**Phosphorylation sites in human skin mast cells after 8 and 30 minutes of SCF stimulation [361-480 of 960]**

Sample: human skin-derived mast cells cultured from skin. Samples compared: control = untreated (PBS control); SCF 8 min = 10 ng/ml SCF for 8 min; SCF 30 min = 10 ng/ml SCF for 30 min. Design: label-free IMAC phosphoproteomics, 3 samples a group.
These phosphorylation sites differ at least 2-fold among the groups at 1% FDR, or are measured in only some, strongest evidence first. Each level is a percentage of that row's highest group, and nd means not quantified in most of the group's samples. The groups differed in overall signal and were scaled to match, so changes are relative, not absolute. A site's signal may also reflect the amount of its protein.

| gene name | residue | protein id | description | control | SCF 8 min | SCF 30 min |
| --- | --- | --- | --- | --- | --- | --- |
| TMEM154 | S155 | Q6P9G4 | Transmembrane protein 154 | 100 | 25 | 42 |
| BOD1L1 | S538 | Q8NFC6 | Biorientation of chromosomes in cell division protein 1-like 1 | 27 | 78 | 100 |
| PAK2 | S197 | Q13177 | Serine/threonine-protein kinase PAK 2 | 23 | 80 | 100 |
| SSBP3 | T360 | Q9BWW4 | Single-stranded DNA-binding protein 3 | 20 | 100 | 52 |
| LCP1 | S7 | P13796 | Plastin-2 | 100 | nd | 16 |
| STIM1 | S575 | Q13586 | Stromal interaction molecule 1 | 100 | 26 | 33 |
| PPIP5K2 | S1006 | O43314 | Inositol hexakisphosphate and diphosphoinositol-pentakisphosphate kinase 2 | 100 | 14 | nd |
| KMT2A | S3036 | Q03164 | Histone-lysine N-methyltransferase 2A | 27 | 70 | 100 |
| TNS1 | S1373 | Q9HBL0 | Tensin-1 | 100 | 21 | 21 |
| NHERF1 | S269 | O14745 | Na(+)/H(+) exchange regulatory cofactor NHE-RF1 | 100 | 23 | nd |
| SRRM2 | S2272 | Q9UQ35 | Serine/arginine repetitive matrix protein 2 | 21 | 100 | 79 |
| TPD52L2 | S12 | O43399 | Tumor protein D54 | 23 | 43 | 100 |
| SUGP2 | S315 | Q8IX01 | SURP and G-patch domain-containing protein 2 | 28 | 100 | 83 |
| REPS1 | S709 | Q96D71 | RalBP1-associated Eps domain-containing protein 1 | 24 | 100 | 87 |
| TRIM47 | S588 | Q96LD4 | E3 ubiquitin-protein ligase TRIM47 | 21 | 100 | 46 |
| EPB41L1 | S441 | Q9H4G0 | Band 4.1-like protein 1 | 24 | 80 | 100 |
| TCF12 | S559 | Q99081 | Transcription factor 12 | 24 | 100 | 77 |
| NFKB1 | S907 | P19838 | Nuclear factor NF-kappa-B p105 subunit | 22 | 59 | 100 |
| DENND4C | S973 | Q5VZ89 | DENN domain-containing protein 4C | 22 | 100 | 97 |
| POLR1F | S316 | Q3B726 | DNA-directed RNA polymerase I subunit RPA43 | 21 | 100 | 95 |
| SIPA1L1 | S288 | O43166 | Signal-induced proliferation-associated 1-like protein 1 | 24 | 96 | 100 |
| MYO9B | S1253 | Q13459 | Unconventional myosin-IXb | 24 | 100 | 100 |
| CASS4 | S249 | Q9NQ75 | Cas scaffolding protein family member 4 | 25 | 62 | 100 |
| OSTF1 | S213 | Q92882 | Osteoclast-stimulating factor 1 | 100 | 49 | 21 |
| NDRG1 | T366 | Q92597 | Protein NDRG1 | 20 | 93 | 100 |
| TACC3 | S71 | Q9Y6A5 | Transforming acidic coiled-coil-containing protein 3 | 25 | 75 | 100 |
| WASF2 | S293 | Q9Y6W5 | Actin-binding protein WASF2 | 23 | 87 | 100 |
| PRDX6 | T177 | P30041 | Peroxiredoxin-6 | 24 | 79 | 100 |
| MARCKS | S101 | P29966 | Myristoylated alanine-rich C-kinase substrate | 21 | 50 | 100 |
| PRKCD | S304 | Q05655 | Protein kinase C delta type | 23 | 100 | 90 |
| ZC3HAV1 | S284 | Q7Z2W4 | Zinc finger CCCH-type antiviral protein 1 | 30 | 68 | 100 |
| SPAG9 | T217 | O60271 | C-Jun-amino-terminal kinase-interacting protein 4 | 15 | 61 | 100 |
| ADD1 | T614 | P35611 | Alpha-adducin | 17 | 71 | 100 |
| ZC3HC1 | S370 | Q86WB0 | Nuclear-interacting partner of ALK | 15 | 90 | 100 |
| RSRC2 | S4 | Q7L4I2 | Arginine/serine-rich coiled-coil protein 2 | 100 | 21 | 24 |
| LRCH1 | S536 | Q9Y2L9 | Leucine-rich repeat and calponin homology domain-containing protein 1 | 20 | 24 | 100 |
| AHNAK2 | S4477 | Q8IVF2 | Protein AHNAK2 | 22 | 63 | 100 |
| ARHGEF1 | S863 | Q92888 | Rho guanine nucleotide exchange factor 1 | 29 | 53 | 100 |
| DMXL1 | S1908 | Q9Y485 | DmX-like protein 1 | 19 | 78 | 100 |
| SOWAHC | S213 | Q53LP3 | Ankyrin repeat domain-containing protein SOWAHC | 100 | 19 | nd |
| DOK1 | S269 | Q99704 | Docking protein 1 | 16 | 100 | 87 |
| SNAP23 | S161 | O00161 | Synaptosomal-associated protein 23 | 18 | 66 | 100 |
| BCLAF1 | S268 | Q9NYF8 | Bcl-2-associated transcription factor 1 | 100 | nd | 16 |
| TTC28 | S2104 and/or S2108 | Q96AY4 | Tetratricopeptide repeat protein 28 | 21 | 72 | 100 |
| WIPI2 | S413 | Q9Y4P8 | WD repeat domain phosphoinositide-interacting protein 2 | 20 | 100 | 100 |
| TCEA1 | S81 | A0A1W2PPZ5 | Transcription elongation factor A protein 1 | nd | 26 | 100 |
| SRSF7 | S233 | Q16629 | Serine/arginine-rich splicing factor 7 | 100 | 43 | 27 |
| ACIN1 | S710 | Q9UKV3 | Apoptotic chromatin condensation inducer in the nucleus | 26 | 100 | 70 |
| FMNL1 | S184 | O95466 | Formin-like protein 1 | 100 | 22 | 28 |
| CHMP7 | S417 | Q8WUX9 | Charged multivesicular body protein 7 | 31 | 64 | 100 |
| RAB37 | S19 | Q96AX2 | Ras-related protein Rab-37 | 27 | 59 | 100 |
| EXOSC2 | S124 | Q13868 | Exosome complex component RRP4 | 21 | 60 | 100 |
| TBC1D5 | S554 | Q92609 | TBC1 domain family member 5 | 26 | 75 | 100 |
| CEBPE | S204 and/or Y207 | Q15744 | CCAAT/enhancer-binding protein epsilon | 100 | 30 | 27 |
| TP53BP1 | T1056 | Q12888 | TP53-binding protein 1 | 23 | 100 | 72 |
| PAXBP1 | S262 | Q9Y5B6 | PAX3- and PAX7-binding protein 1 | 100 | 35 | 22 |
| GCSAML | T35 | Q5JQS6 | Germinal center-associated signaling and motility-like protein | 100 | 29 | 29 |
| NHSL3 | S858 | Q9P206 | NHS-like protein 3 | 100 | 26 | 33 |
| CLEC16A | S980 | Q2KHT3 | Protein CLEC16A | 25 | 70 | 100 |
| ZNF407 | S1262 | Q9C0G0 | Zinc finger protein 407 | 100 | 51 | 24 |
| TBC1D24 | T317 and/or S322 and/or S324 | Q9ULP9 | TBC1 domain family member 24 | 100 | 68 | 22 |
| FLNB | S2107 | O75369 | Filamin-B | 28 | 47 | 100 |
| TNS1 | S1296 | Q9HBL0 | Tensin-1 | 24 | 76 | 100 |
| ACIN1 | S729 | Q9UKV3 | Apoptotic chromatin condensation inducer in the nucleus | 100 | 23 | 22 |
| NCOR1 | T1367 | O75376 | Nuclear receptor corepressor 1 | 100 | 72 | 24 |
| PNPO | S241 | Q9NVS9 | Pyridoxine-5'-phosphate oxidase | 25 | 49 | 100 |
| AHNAK | S1068 | Q09666 | Neuroblast differentiation-associated protein AHNAK | 22 | 68 | 100 |
| LMO7 | S895 | Q8WWI1 | LIM domain only protein 7 | 100 | 24 | 24 |
| FOXK1 | T436 | P85037 | Forkhead box protein K1 | 100 | 55 | 28 |
| CTTN | S405 | Q14247 | Src substrate cortactin | 24 | 73 | 100 |
| NUP98 | S612 | P52948 | Nuclear pore complex protein Nup98-Nup96 | 24 | 60 | 100 |
| TNS1 | Y491 | Q9HBL0 | Tensin-1 | 20 | 100 | 71 |
| SCAMP3 | S85 | O14828 | Secretory carrier-associated membrane protein 3 | 24 | nd | 100 |
| TP53BP1 | S208 | Q12888 | TP53-binding protein 1 | 19 | 48 | 100 |
| NUP98 | S623 | P52948 | Nuclear pore complex protein Nup98-Nup96 | 25 | 100 | 90 |
| RASGRP2 | S576 | Q7LDG7 | RAS guanyl-releasing protein 2 | 28 | 99 | 100 |
| CXXC1 | S224 | Q9P0U4 | CXXC-type zinc finger protein 1 | 26 | 81 | 100 |
| USP15 | S229 | Q9Y4E8 | Ubiquitin carboxyl-terminal hydrolase 15 | 23 | 45 | 100 |
| BAD | S134 | Q92934 | Bcl2-associated agonist of cell death | 21 | 51 | 100 |
| ZCCHC8 | S658 | Q6NZY4 | Zinc finger CCHC domain-containing protein 8 | 25 | 74 | 100 |
| NUP188 | S1709 | Q5SRE5 | Nucleoporin NUP188 | 28 | 73 | 100 |
| RCSD1 | S216 | Q6JBY9 | CapZ-interacting protein | 30 | 71 | 100 |
| LRCH1 | S532 | Q9Y2L9 | Leucine-rich repeat and calponin homology domain-containing protein 1 | 27 | nd | 100 |
| UNC13D | S150 | Q70J99 | Protein unc-13 homolog D | 59 | 100 | 21 |
| RIC1 | S1037 | Q4ADV7 | RAB6A-GEF complex partner protein 1 | 27 | 100 | 93 |
| YAF2 | S57 | Q8IY57 | YY1-associated factor 2 | 30 | 70 | 100 |
| PPP6R1 | S877 | Q9UPN7 | Serine/threonine-protein phosphatase 6 regulatory subunit 1 | 21 | 70 | 100 |
| OSBPL8 | S65 | Q9BZF1 | Oxysterol-binding protein-related protein 8 | 24 | 50 | 100 |
| MME | S713 | P08473 | Neprilysin | 100 | 35 | 30 |
| MCUR1 | S95 | Q96AQ8 | Mitochondrial calcium uniporter regulator 1 | 25 | 100 | 84 |
| EVA1A | S114 | Q9H8M9 | Protein eva-1 homolog A | 100 | 27 | 25 |
| URI1 | S372 | O94763 | Unconventional prefoldin RPB5 interactor 1 | 29 | 90 | 100 |
| DOCK7 | S900 | Q96N67 | Dedicator of cytokinesis protein 7 | 100 | 36 | 20 |
| TBC1D4 | S591 | O60343 | TBC1 domain family member 4 | 100 | 30 | 30 |
| PPP1R3D | S78 | O95685 | Protein phosphatase 1 regulatory subunit 3D | 100 | 24 | nd |
| ACIN1 | S208 | Q9UKV3 | Apoptotic chromatin condensation inducer in the nucleus | 19 | 100 | 75 |
| HECTD1 | S1487 | Q9ULT8 | E3 ubiquitin-protein ligase HECTD1 | 100 | 18 | 18 |
| METTL3 | S43 | Q86U44 | N(6)-adenosine-methyltransferase catalytic subunit METTL3 | 27 | 100 | 57 |
| TAF3 | T433 | Q5VWG9 | Transcription initiation factor TFIID subunit 3 | 20 | 100 | 85 |
| IRF2BPL | S657 | Q9H1B7 | Probable E3 ubiquitin-protein ligase IRF2BPL | 32 | 100 | 65 |
| FYB1 | S573 | O15117 | FYN-binding protein 1 | 100 | 34 | 32 |
| MYCBP2 | S3505 | O75592 | E3 ubiquitin-protein ligase MYCBP2 | 28 | 92 | 100 |
| GAB2 | Y643 | Q9UQC2 | GRB2-associated-binding protein 2 | nd | 100 | 26 |
| RASAL3 | S164 | Q86YV0 | RAS protein activator like-3 | 31 | 100 | 100 |
| DENND4C | S1325 | Q5VZ89 | DENN domain-containing protein 4C | 33 | 82 | 100 |
| MARCKS | S118 | P29966 | Myristoylated alanine-rich C-kinase substrate | 23 | 76 | 100 |
| ANAPC1 | S688 | Q9H1A4 | Anaphase-promoting complex subunit 1 | 31 | 82 | 100 |
| EIF4G2 | S395 | P78344 | Eukaryotic translation initiation factor 4 gamma 2 | 100 | 36 | 34 |
| HYCC2 | T306 | Q8IXS8 | Hyccin 2 | 100 | 25 | 38 |
| TOR1AIP1 | S156 and/or S157 | Q5JTV8 | Torsin-1A-interacting protein 1 | 100 | 18 | nd |
| GBF1 | S1774 | Q92538 | Golgi-specific brefeldin A-resistance guanine nucleotide exchange factor 1 | 22 | 83 | 100 |
| PLEKHF2 | S16 | Q9H8W4 | Pleckstrin homology domain-containing family F member 2 | 22 | 49 | 100 |
| RANBP3 | S126 | Q9H6Z4 | Ran-binding protein 3 | 35 | 94 | 100 |
| SRRM2 | S1441 | Q9UQ35 | Serine/arginine repetitive matrix protein 2 | 28 | 100 | 78 |
| NHSL3 | S862 | Q9P206 | NHS-like protein 3 | 100 | 29 | 36 |
| ZYX | S259 | Q15942 | Zyxin | 100 | 41 | 32 |
| LCP2 | S207 | Q13094 | Lymphocyte cytosolic protein 2 | 100 | 39 | 27 |
| ZMYM4 | S1181 | Q5VZL5 | Zinc finger MYM-type protein 4 | 19 | 100 | 82 |
| TRIM56 | S471 | Q9BRZ2 | E3 ubiquitin-protein ligase TRIM56 | 100 | nd | 19 |
| RNF214 | S511 | Q8ND24 | RING finger protein 214 | 100 | 34 | 33 |